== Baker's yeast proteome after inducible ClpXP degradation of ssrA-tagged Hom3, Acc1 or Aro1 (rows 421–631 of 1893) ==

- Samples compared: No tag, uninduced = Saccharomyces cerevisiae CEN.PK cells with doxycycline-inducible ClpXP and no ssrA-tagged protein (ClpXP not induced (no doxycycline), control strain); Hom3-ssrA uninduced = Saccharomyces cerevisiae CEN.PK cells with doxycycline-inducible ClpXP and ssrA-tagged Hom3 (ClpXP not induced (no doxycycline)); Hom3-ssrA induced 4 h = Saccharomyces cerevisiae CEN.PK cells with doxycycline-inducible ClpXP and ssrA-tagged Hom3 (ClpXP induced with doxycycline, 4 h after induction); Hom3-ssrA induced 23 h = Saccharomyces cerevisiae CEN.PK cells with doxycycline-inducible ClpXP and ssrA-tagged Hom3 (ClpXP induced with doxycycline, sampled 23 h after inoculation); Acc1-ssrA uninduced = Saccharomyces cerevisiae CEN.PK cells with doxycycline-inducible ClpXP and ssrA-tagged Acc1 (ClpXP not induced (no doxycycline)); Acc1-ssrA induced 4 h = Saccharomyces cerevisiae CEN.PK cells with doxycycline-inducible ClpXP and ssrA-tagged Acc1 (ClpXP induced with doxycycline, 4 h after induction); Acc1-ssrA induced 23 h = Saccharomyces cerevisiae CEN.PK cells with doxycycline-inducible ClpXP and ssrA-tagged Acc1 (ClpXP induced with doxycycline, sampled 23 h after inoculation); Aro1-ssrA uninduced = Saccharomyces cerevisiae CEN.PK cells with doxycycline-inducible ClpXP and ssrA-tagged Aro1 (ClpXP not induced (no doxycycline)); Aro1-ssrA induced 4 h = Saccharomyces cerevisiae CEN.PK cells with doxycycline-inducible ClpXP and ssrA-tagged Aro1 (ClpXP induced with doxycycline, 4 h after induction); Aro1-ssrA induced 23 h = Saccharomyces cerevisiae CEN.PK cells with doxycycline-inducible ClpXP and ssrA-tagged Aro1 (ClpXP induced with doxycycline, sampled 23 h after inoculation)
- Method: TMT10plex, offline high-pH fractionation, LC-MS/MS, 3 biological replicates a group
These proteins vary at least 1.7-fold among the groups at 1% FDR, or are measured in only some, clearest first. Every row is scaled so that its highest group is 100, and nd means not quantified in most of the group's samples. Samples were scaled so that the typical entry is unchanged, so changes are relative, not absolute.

gene_name,accession,description,"No tag, uninduced",Hom3-ssrA uninduced,Hom3-ssrA induced 4 h,Hom3-ssrA induced 23 h,Acc1-ssrA uninduced,Acc1-ssrA induced 4 h,Acc1-ssrA induced 23 h,Aro1-ssrA uninduced,Aro1-ssrA induced 4 h,Aro1-ssrA induced 23 h
SEC24,P40482,Protein transport protein SEC24,98,97,53,26,99,62,50,100,49,35
ICE2,P40499,Protein ICE2,30,29,63,97,27,57,100,29,62,99
ERG26,P53199,"Sterol-4-alpha-carboxylate 3-dehydrogenase ERG26, decarboxylating",38,43,88,100,33,75,86,33,85,100
EXO70,P19658,Exocyst complex component EXO70,29,30,65,91,21,58,100,24,60,95
NOT5,Q12514,General negative regulator of transcription subunit 5,29,34,67,100,30,61,84,30,61,70
PUS6,P53294,tRNA pseudouridine(31) synthase,29,30,64,86,26,56,80,26,64,100
NBA1,Q08229,Protein NBA1,87,100,41,14,86,51,18,80,45,16
NPL4,P33755,Nuclear protein localization protein 4,30,27,52,78,25,55,100,25,55,77
YKR078W,P36158,Uncharacterized protein YKR078W,29,34,64,80,24,66,69,26,64,100
RRP7,P25368,Ribosomal RNA-processing protein 7,31,39,76,100,34,70,81,30,67,79
RPL37A,P49166,Large ribosomal subunit protein eL37A,87,100,76,32,81,72,19,84,80,54
GUP1,P53154,Membrane-bound O-acyltransferase GUP1,27,32,46,59,26,43,55,26,50,100
YJL133C-A,Q3E7A3,Uncharacterized protein YJL133C-A,100,75,26,25,80,44,36,80,40,35
RKI1,Q12189,Ribose-5-phosphate isomerase,81,74,36,24,100,33,22,81,27,26
GPT2,P36148,Glycerol-3-phosphate O-acyltransferase 2,27,30,56,100,25,45,54,27,51,98
MRPL8,P22353,Large ribosomal subunit protein bL17m,89,95,27,34,98,30,33,100,24,32
LRP1,P38801,Exosome complex protein LRP1,83,66,37,29,100,33,27,97,34,33
YND1,P40009,Golgi apyrase,36,38,66,88,36,77,100,32,74,95
SPC97,P38863,Spindle pole body component SPC97,27,31,58,93,24,52,100,27,61,93
RRG9,P40156,"Required for respiratory growth protein 9, mitochondrial",31,32,67,96,32,59,88,28,60,100
PLB2,Q03674,Lysophospholipase 2,26,25,54,63,20,62,100,19,54,89
RCL1,Q08096,rRNA processing protein RCL1,82,81,40,26,100,42,31,93,41,35
AMS1,P22855,Alpha-mannosidase,36,38,32,87,49,26,100,58,27,69
COX20,Q04935,"Cytochrome c oxidase assembly protein COX20, mitochondrial",26,26,46,97,23,38,71,24,40,100
CAF20,P12962,Cap-associated protein CAF20,100,85,48,23,79,46,24,85,36,36
NMT1,P14743,Glycylpeptide N-tetradecanoyltransferase,74,73,18,20,100,15,23,96,14,21
YHR112C,P38716,Uncharacterized trans-sulfuration enzyme YHR112C,31,34,33,74,31,23,49,29,19,100
YFR016C,P43597,Uncharacterized protein YFR016C,24,24,53,100,20,57,67,23,63,63
GND2,P53319,"6-phosphogluconate dehydrogenase, decarboxylating 2",54,49,34,38,59,25,100,86,32,62
OYE2,Q03558,NADPH dehydrogenase 2,54,34,17,61,55,16,62,51,13,100
YMD8,Q03697,Putative nucleotide-sugar transporter YMD8,25,26,57,100,20,65,73,18,65,32
ERP2,P39704,Protein ERP2,46,57,84,63,32,96,89,29,100,63
DOA1,P36037,Protein DOA1,25,27,69,64,21,64,50,23,68,100
SEC4,P07560,Ras-related protein SEC4,86,93,50,26,100,51,58,99,60,38
AIM46,P38885,"Altered inheritance of mitochondria protein 46, mitochondrial",13,13,32,100,12,33,81,13,29,61
ARO4,P32449,"Phospho-2-dehydro-3-deoxyheptonate aldolase, tyrosine-inhibited",25,26,36,92,33,25,30,32,34,100
KTI12,P34253,Protein KTI12,45,42,84,98,34,90,87,35,82,100
EDE1,P34216,EH domain-containing and endocytosis protein 1,27,23,50,100,24,52,98,22,65,67
VPS5,Q92331,Vacuolar protein sorting-associated protein 5,37,38,72,100,33,74,94,35,75,95
EMA19,Q12155,Efficient mitochondria targeting-associated protein 19,28,30,55,81,28,51,62,28,57,100
IZH1,Q03419,ADIPOR-like receptor IZH1,20,21,17,28,19,100,47,18,35,17
YOR283W,Q12040,Broad-specificity phosphatase YOR283W,98,100,51,25,87,57,36,88,49,38
RPL8B,P29453,Large ribosomal subunit protein eL8B,81,86,44,16,100,51,19,91,67,24
BXI1,P48558,Bax inhibitor 1,19,22,34,75,20,39,100,20,41,62
TYW1,Q08960,S-adenosyl-L-methionine-dependent tRNA 4-demethylwyosine synthase,94,76,50,28,100,57,29,91,62,33
HSP60,P19882,"Heat shock protein 60, mitochondrial",97,75,29,26,100,34,38,87,32,43
MRPL23,Q12487,Large ribosomal subunit protein uL13m,34,38,72,76,27,60,65,28,58,100
AKR1,P39010,Palmitoyltransferase AKR1,25,34,48,80,22,35,79,26,40,100
JEM1,P40358,DnaJ-like chaperone JEM1,26,27,45,61,25,59,100,27,50,59
IPI3,P53877,Pre-rRNA-processing protein IPI3,89,90,28,23,98,27,20,100,30,26
RPL24A,P04449,Large ribosomal subunit protein eL24A,91,73,26,25,100,18,30,90,21,32
XRN1,P22147,5'-3' exoribonuclease 1,87,91,43,34,100,47,46,96,40,35
THS1,P04801,"Threonine--tRNA ligase, cytoplasmic",71,75,36,30,100,34,34,97,32,29
MKT1,P40850,Post-transcriptional regulator MKT1,90,93,47,24,100,60,42,93,64,37
RCF2,P53721,"Respiratory supercomplex factor 2, mitochondrial",36,44,88,100,35,75,80,38,81,66
GPI10,P30777,GPI mannosyltransferase 3,33,36,70,80,32,66,79,32,74,100
GPH1,P06738,Glycogen phosphorylase,40,41,35,100,49,21,92,79,31,100
OLE1,P21147,Acyl-CoA desaturase 1,78,82,38,29,95,100,90,86,58,43
TVP38,P36164,Golgi apparatus membrane protein TVP38,37,43,78,88,34,76,97,37,71,100
AAC3,P18238,"ADP,ATP carrier protein 3",100,99,43,16,99,44,18,93,44,22
PEP1,P32319,Vacuolar protein sorting/targeting protein VPS10,78,82,37,39,93,29,33,100,32,34
RML2,P32611,Large ribosomal subunit protein uL2m,75,84,45,21,100,49,30,83,43,34
PRP31,P49704,Pre-mRNA-processing factor 31,29,26,53,100,24,56,82,29,66,97
EMP47,P43555,Protein EMP47,100,90,25,12,75,22,19,83,17,19
RSM18,P40033,Small ribosomal subunit protein bS18m,98,98,31,33,100,33,15,96,32,33
SKI8,Q02793,Antiviral protein SKI8,85,95,38,25,100,37,23,92,34,30
SFI1,Q12369,Protein SFI1,24,25,52,100,20,47,50,22,47,89
NMA111,P53920,Pro-apoptotic serine protease NMA111,85,86,40,34,100,38,42,95,34,37
GPP2,P40106,Glycerol-1-phosphate phosphohydrolase 2,85,93,37,25,100,40,37,99,31,34
RNH70,P53331,RNA exonuclease 1,72,85,32,26,98,33,23,100,23,20
KIN2,P13186,Serine/threonine-protein kinase KIN2,42,40,83,100,34,77,97,35,85,74
BER1,Q06688,SRR1-like protein BER1,80,90,35,16,95,36,16,100,37,22
SFH1,Q06168,Chromatin structure-remodeling complex subunit SFH1,74,76,36,19,100,32,26,92,27,23
MNE1,P24720,Protein MNE1,28,33,61,95,26,53,80,31,70,100
GRX2,P17695,Glutaredoxin-2,33,32,82,96,18,67,100,26,74,69
YGR111W,P53265,Uncharacterized protein YGR111W,30,36,48,100,35,51,66,33,46,62
TCD2,P36101,tRNA threonylcarbamoyladenosine dehydratase 2,79,83,32,19,97,31,21,100,31,23
SVP26,P38869,Protein SVP26,33,34,59,77,31,46,87,31,61,100
SCS2,P40075,Vesicle-associated membrane protein-associated protein SCS2,59,43,20,10,96,14,16,100,15,24
RRP43,P25359,Exosome complex component RRP43,35,32,61,82,31,59,80,29,67,100
FUM1,P08417,"Fumarate hydratase, mitochondrial",32,24,44,100,17,63,80,19,63,95
PRE8,P23639,Proteasome subunit alpha type-2,28,25,50,60,21,49,37,19,47,100
YBR242W,P38331,5'-deoxynucleotidase YBR242W,85,100,32,12,97,57,25,88,67,17
IOC3,P43596,ISWI one complex protein 3,44,27,100,80,37,91,55,35,93,61
SAM37,P50110,Sorting assembly machinery 37 kDa subunit,93,99,52,20,96,56,24,100,56,22
TBF1,Q02457,Protein TBF1,34,37,62,91,33,58,89,35,66,100
BUD16,P39988,Putative pyridoxal kinase BUD16,30,28,57,100,25,60,72,26,60,85
LAC1,P28496,Ceramide synthase LAC1,26,31,65,100,21,52,64,25,59,89
RPF1,P38805,Ribosome production factor 1,90,100,40,17,100,38,21,93,35,31
PDH1,Q12428,Probable 2-methylcitrate dehydratase,59,69,36,25,100,33,29,81,36,46
RPP0,P05317,Large ribosomal subunit protein uL10,100,91,57,33,99,60,41,93,52,39
RBG2,P53295,Ribosome-interacting GTPase 2,80,77,32,34,100,33,34,97,32,41
MET10,P39692,Sulfite reductase [NADPH] flavoprotein component,72,81,34,24,100,34,40,93,32,31
YCK2,P23292,Casein kinase I homolog 2,70,60,19,19,100,19,12,90,17,12
RGI1,P40043,Respiratory growth induced protein 1,32,47,28,19,61,25,21,100,30,26
APM1,Q00776,AP-1 complex subunit mu-1-I,68,86,47,22,85,43,34,100,43,34
YKR018C,P36114,IML2-like protein YKR018C,79,80,37,26,100,40,36,94,39,35
MPD1,Q12404,Protein disulfide-isomerase MPD1,30,28,40,53,25,53,100,27,48,69
RRP42,Q12277,Exosome complex component RRP42,49,51,20,28,100,22,34,89,19,25
HIS6,P40545,1-(5-phosphoribosyl)-5-[(5-phosphoribosylamino)methylideneamino] imidazole-4-carboxamide isomerase,39,46,93,100,30,86,80,32,81,60
SNZ1,Q03148,Pyridoxal 5'-phosphate synthase subunit SNZ1,15,15,39,100,28,17,17,26,22,70
DUS3,Q06053,tRNA-dihydrouridine(47) synthase [NAD(P)(+)],77,74,39,30,100,41,25,94,36,33
RTG2,P32608,Retrograde regulation protein 2,78,75,36,32,100,38,41,93,35,38
HTZ1,Q12692,Histone H2A.Z,30,31,51,81,26,44,58,27,54,100
HBN1,Q96VH4,Putative nitroreductase HBN1,23,26,49,76,21,53,82,23,44,100
ARO1,P08566,Pentafunctional AROM polypeptide,81,84,59,57,100,53,53,92,31,31
HAS1,Q03532,ATP-dependent RNA helicase HAS1,92,90,48,28,97,50,33,100,45,38
APE3,P37302,Aminopeptidase Y,87,94,62,37,100,54,34,100,53,35
DBP2,P24783,ATP-dependent RNA helicase DBP2,98,96,63,33,100,59,47,99,56,36
HRI1,Q05905,Protein HRI1,25,32,75,74,21,67,74,21,61,100
APE4,P38821,Aspartyl aminopeptidase 4,24,30,65,86,24,53,39,26,60,100
YCR087C-A,P37263,UPF0743 protein YCR087C-A,39,28,95,100,38,97,79,31,94,55
PHO8,P11491,Repressible alkaline phosphatase,32,32,47,88,33,55,77,28,60,100
TAF2,P23255,Transcription initiation factor TFIID subunit 2,35,38,68,100,31,76,74,36,70,89
PTC3,P34221,Protein phosphatase 2C homolog 3,76,70,19,20,100,18,28,83,19,26
TPS3,P38426,Trehalose synthase complex regulatory subunit TPS3,34,37,55,100,35,54,84,35,57,98
SEC62,P21825,Translocation protein SEC62,79,81,29,29,100,34,32,92,32,31
ATO3,Q12359,Ammonia transport outward protein 3,66,64,23,6,100,30,16,94,31,24
SLY1,P22213,Protein SLY1,12,9,20,54,8,33,100,7,18,59
ACO1,P19414,"Aconitate hydratase, mitochondrial",76,48,29,22,100,28,24,93,42,28
TCB1,Q12466,Tricalbin-1,100,87,38,22,90,40,34,86,34,28
RTT107,P38850,Regulator of Ty1 transposition protein 107,89,90,41,27,100,42,36,98,45,37
RPL29,P05747,Large ribosomal subunit protein eL29,55,57,92,14,50,100,17,53,90,41
SBA1,P28707,Co-chaperone protein SBA1,18,17,100,98,14,61,94,15,92,53
PDC1,P06169,Pyruvate decarboxylase isozyme 1,51,39,20,56,45,17,100,41,17,46
SSD1,P24276,Protein SSD1,38,36,60,100,30,53,85,33,56,82
HHO1,P53551,Histone H1,88,74,85,23,71,97,29,71,100,40
LYP1,P32487,Lysine-specific permease,56,54,30,73,47,100,88,46,83,50
LAS21,P40367,GPI ethanolamine phosphate transferase 2,26,34,56,90,32,54,100,25,54,86
YSC83,P32792,UPF0744 protein YSC83,45,39,100,22,32,53,35,42,46,80
RSM27,P53305,Small ribosomal subunit protein mS33,20,36,56,100,18,41,63,17,46,67
MIR1,P23641,Mitochondrial phosphate carrier protein,100,88,38,16,88,38,43,88,34,37
SDH5,Q08230,"Succinate dehydrogenase assembly factor 2, mitochondrial",82,100,43,33,96,43,37,99,31,36
CAB3,P36076,Coenzyme A biosynthesis protein 3,95,96,57,31,93,58,26,100,64,27
AVT7,P40501,Vacuolar amino acid transporter 7,35,41,80,73,31,94,81,30,100,79
MCX1,P38323,"ATP-dependent clpX-like chaperone, mitochondrial",33,33,73,100,31,58,72,30,66,87
RSN1,Q03516,Uncharacterized protein RSN1,94,100,76,42,84,87,56,76,91,32
DBP1,P24784,ATP-dependent RNA helicase DBP1,27,28,49,80,30,42,100,33,36,51
STM1,P39015,Suppressor protein STM1,35,32,86,66,35,90,45,29,100,56
FCY2,P17064,Purine-cytosine permease FCY2,64,59,31,36,52,97,63,51,100,25
PGA3,Q12746,Plasma membrane-associated coenzyme Q6 reductase PGA3,88,92,23,25,100,21,35,92,24,47
RPT3,P33298,26S proteasome regulatory subunit 6B homolog,49,44,75,85,30,100,93,33,83,89
LCB5,Q06147,Sphingoid long chain base kinase 5,27,26,38,64,25,46,89,26,52,100
SDT1,P53078,Suppressor of disruption of TFIIS,63,62,100,63,59,48,27,59,52,30
RPL9B,P51401,Large ribosomal subunit protein uL6B,77,93,38,17,84,44,19,100,39,27
GAR1,P28007,H/ACA ribonucleoprotein complex subunit GAR1,55,29,74,28,45,83,23,38,100,56
BMH2,P34730,Protein BMH2,62,65,24,19,100,24,22,84,19,20
MRT4,P33201,Ribosome assembly factor MRT4,83,86,67,26,100,69,52,91,59,39
CSR1,Q06705,Phosphatidylinositol transfer protein CSR1,37,35,52,62,34,62,100,35,49,57
REB1,P21538,DNA-binding protein REB1,43,46,80,100,38,69,81,41,74,92
SAM1,P10659,S-adenosylmethionine synthase 1,19,22,33,72,26,28,56,28,21,100
ERG10,P41338,Acetyl-CoA acetyltransferase,35,32,91,70,26,81,61,33,81,100
RSC6,P25632,Chromatin structure-remodeling complex protein RSC6,61,50,25,22,100,20,26,89,21,28
PXP1,P39994,2-hydroxyacyl-CoA lyase,18,19,45,52,19,39,100,21,40,70
GLO3,P38682,ADP-ribosylation factor GTPase-activating protein GLO3,87,91,38,35,100,40,37,99,43,39
PNP1,Q05788,Purine nucleoside phosphorylase,100,87,52,42,72,52,26,69,42,52
EGD2,P38879,Nascent polypeptide-associated complex subunit alpha,86,83,20,28,99,21,25,100,20,29
EFB1,P32471,Elongation factor 1-beta,98,100,65,22,80,56,39,78,48,39
HSP26,P15992,Heat shock protein 26,45,35,18,72,88,15,49,100,19,82
NHP6A,P11632,Non-histone chromosomal protein 6A,46,52,100,57,41,81,35,43,91,62
IES6,P32617,Chromatin-remodeling complex subunit IES6,34,39,69,100,31,59,70,30,74,83
CPA2,P03965,Carbamoyl phosphate synthase arginine-specific large chain,88,77,59,91,100,43,37,98,56,70
GUA1,P38625,GMP synthase [glutamine-hydrolyzing],81,66,31,41,100,34,69,87,30,47
PNO1,Q99216,Pre-rRNA-processing protein PNO1,83,83,47,33,100,63,31,90,60,27
QNS1,P38795,Glutamine-dependent NAD(+) synthetase,78,77,31,31,97,27,35,100,28,34
PST2,Q12335,Protoplast secreted protein 2,19,22,100,67,15,80,48,17,80,69
VPS16,Q03308,Vacuolar protein sorting-associated protein 16,42,46,84,100,41,76,95,41,84,88
RPN6,Q12377,26S proteasome regulatory subunit RPN6,35,35,56,75,32,55,100,33,52,81
UTR1,P21373,NAD(+) kinase,24,28,46,100,22,51,75,28,47,90
SEC66,P33754,Translocation protein SEC66,93,100,34,20,89,41,32,94,31,28
SCO1,P23833,"Protein SCO1, mitochondrial",31,31,48,77,28,53,61,25,54,100
CCS1,P40202,Superoxide dismutase 1 copper chaperone,68,58,72,18,46,100,35,40,58,29
MRI1,Q06489,Methylthioribose-1-phosphate isomerase,100,81,67,20,71,83,31,66,67,27
CAB2,P40506,Phosphopantothenate--cysteine ligase CAB2,99,95,29,15,85,36,33,100,29,28
YDR514C,Q04408,Uncharacterized protein YDR514C,90,99,38,20,100,44,35,96,43,34
STE13,P33894,Dipeptidyl aminopeptidase A,26,27,64,97,24,58,79,25,67,100
TKL2,P33315,Transketolase 2,81,54,14,16,81,9,38,100,11,22
LSM2,P38203,LSM complex subunit LSM2,96,100,29,19,77,21,28,91,16,28
RPI1,P23250,Negative RAS protein regulator protein,34,39,45,53,25,66,41,32,100,16
RAD2,P07276,DNA repair protein RAD2,24,26,48,100,37,74,42,32,57,57
PFY1,P07274,Profilin,33,32,17,28,66,19,23,35,100,22
ACK1,Q07622,Activator of C kinase protein 1,85,83,44,31,100,49,35,97,48,38
EXP1,Q07541,ER export of PMA1 protein 1,64,51,24,26,100,30,22,82,21,27
GSH2,Q08220,Glutathione synthetase GSH2,36,38,77,88,31,82,48,29,78,100
YML079W,Q03629,Uncharacterized protein YML079W,22,33,73,100,20,60,70,30,61,82
SEC18,P18759,Vesicular-fusion protein SEC18,100,97,54,17,97,72,51,99,53,24
NTC20,P38302,Pre-mRNA-splicing factor NTC20,28,23,37,61,21,45,54,25,42,100
MSC2,Q03455,Probable zinc transporter MSC2,26,37,59,100,31,66,99,28,65,60
ATP11,P32453,"Protein ATP11, mitochondrial",33,23,47,100,29,50,67,30,45,86
HMF1,P40037,Protein HMF1,24,30,60,100,19,53,32,21,48,39
RPS27A,P35997,Small ribosomal subunit protein eS27A,91,82,55,30,100,51,28,92,51,38
RPL8A,P17076,Large ribosomal subunit protein eL8A,29,30,18,5,28,15,8,29,9,100
BRX1,Q08235,Ribosome biogenesis protein BRX1,91,79,42,38,100,43,35,92,40,39
MRPL37,P36532,Large ribosomal subunit protein mL54,55,55,18,100,61,19,13,62,22,18
ALG8,P40351,"Dolichyl pyrophosphate Glc1Man9GlcNAc2 alpha-1,3-glucosyltransferase",42,42,77,88,37,81,81,35,85,100
MAS2,P11914,Mitochondrial-processing peptidase subunit alpha,80,67,22,17,89,16,21,100,22,28
HAM1,P47119,Inosine triphosphate pyrophosphatase,100,91,47,26,93,53,22,85,45,28
SMD2,Q06217,Small nuclear ribonucleoprotein Sm D2,35,34,52,81,30,50,91,35,58,100
NET1,P47035,Nucleolar protein NET1,45,44,96,70,33,89,66,32,100,54
NDE1,P40215,"External NADH-ubiquinone oxidoreductase 1, mitochondrial",84,82,45,20,86,51,26,100,44,23
ORC6,P38826,Origin recognition complex subunit 6,36,39,72,100,33,67,67,35,72,69
SLT2,Q00772,Mitogen-activated protein kinase SLT2/MPK1,78,95,32,15,88,35,34,100,24,25
MCM6,P53091,DNA replication licensing factor MCM6,35,36,67,100,33,58,69,33,72,66
RBD2,Q12270,Rhomboid-type serine protease 2,38,51,92,91,37,82,100,34,83,88
RKM4,Q12504,Ribosomal lysine N-methyltransferase 4,26,26,52,100,24,40,73,25,42,86
ALO1,P54783,"D-arabinono-1,4-lactone oxidase",86,94,34,42,100,34,22,94,29,17
TOP2,P06786,DNA topoisomerase 2,44,44,75,97,40,71,100,41,72,79
NIF3,P53081,NGG1-interacting factor 3,100,99,46,30,90,56,50,90,52,38
TRS23,Q03784,Trafficking protein particle complex subunit 23,55,54,26,35,78,18,30,100,22,31
SNF4,P12904,5'-AMP-activated protein kinase subunit gamma,42,36,63,100,30,87,96,29,84,97
YGR016W,P53209,Uncharacterized membrane protein YGR016W,30,34,61,95,27,62,100,30,72,76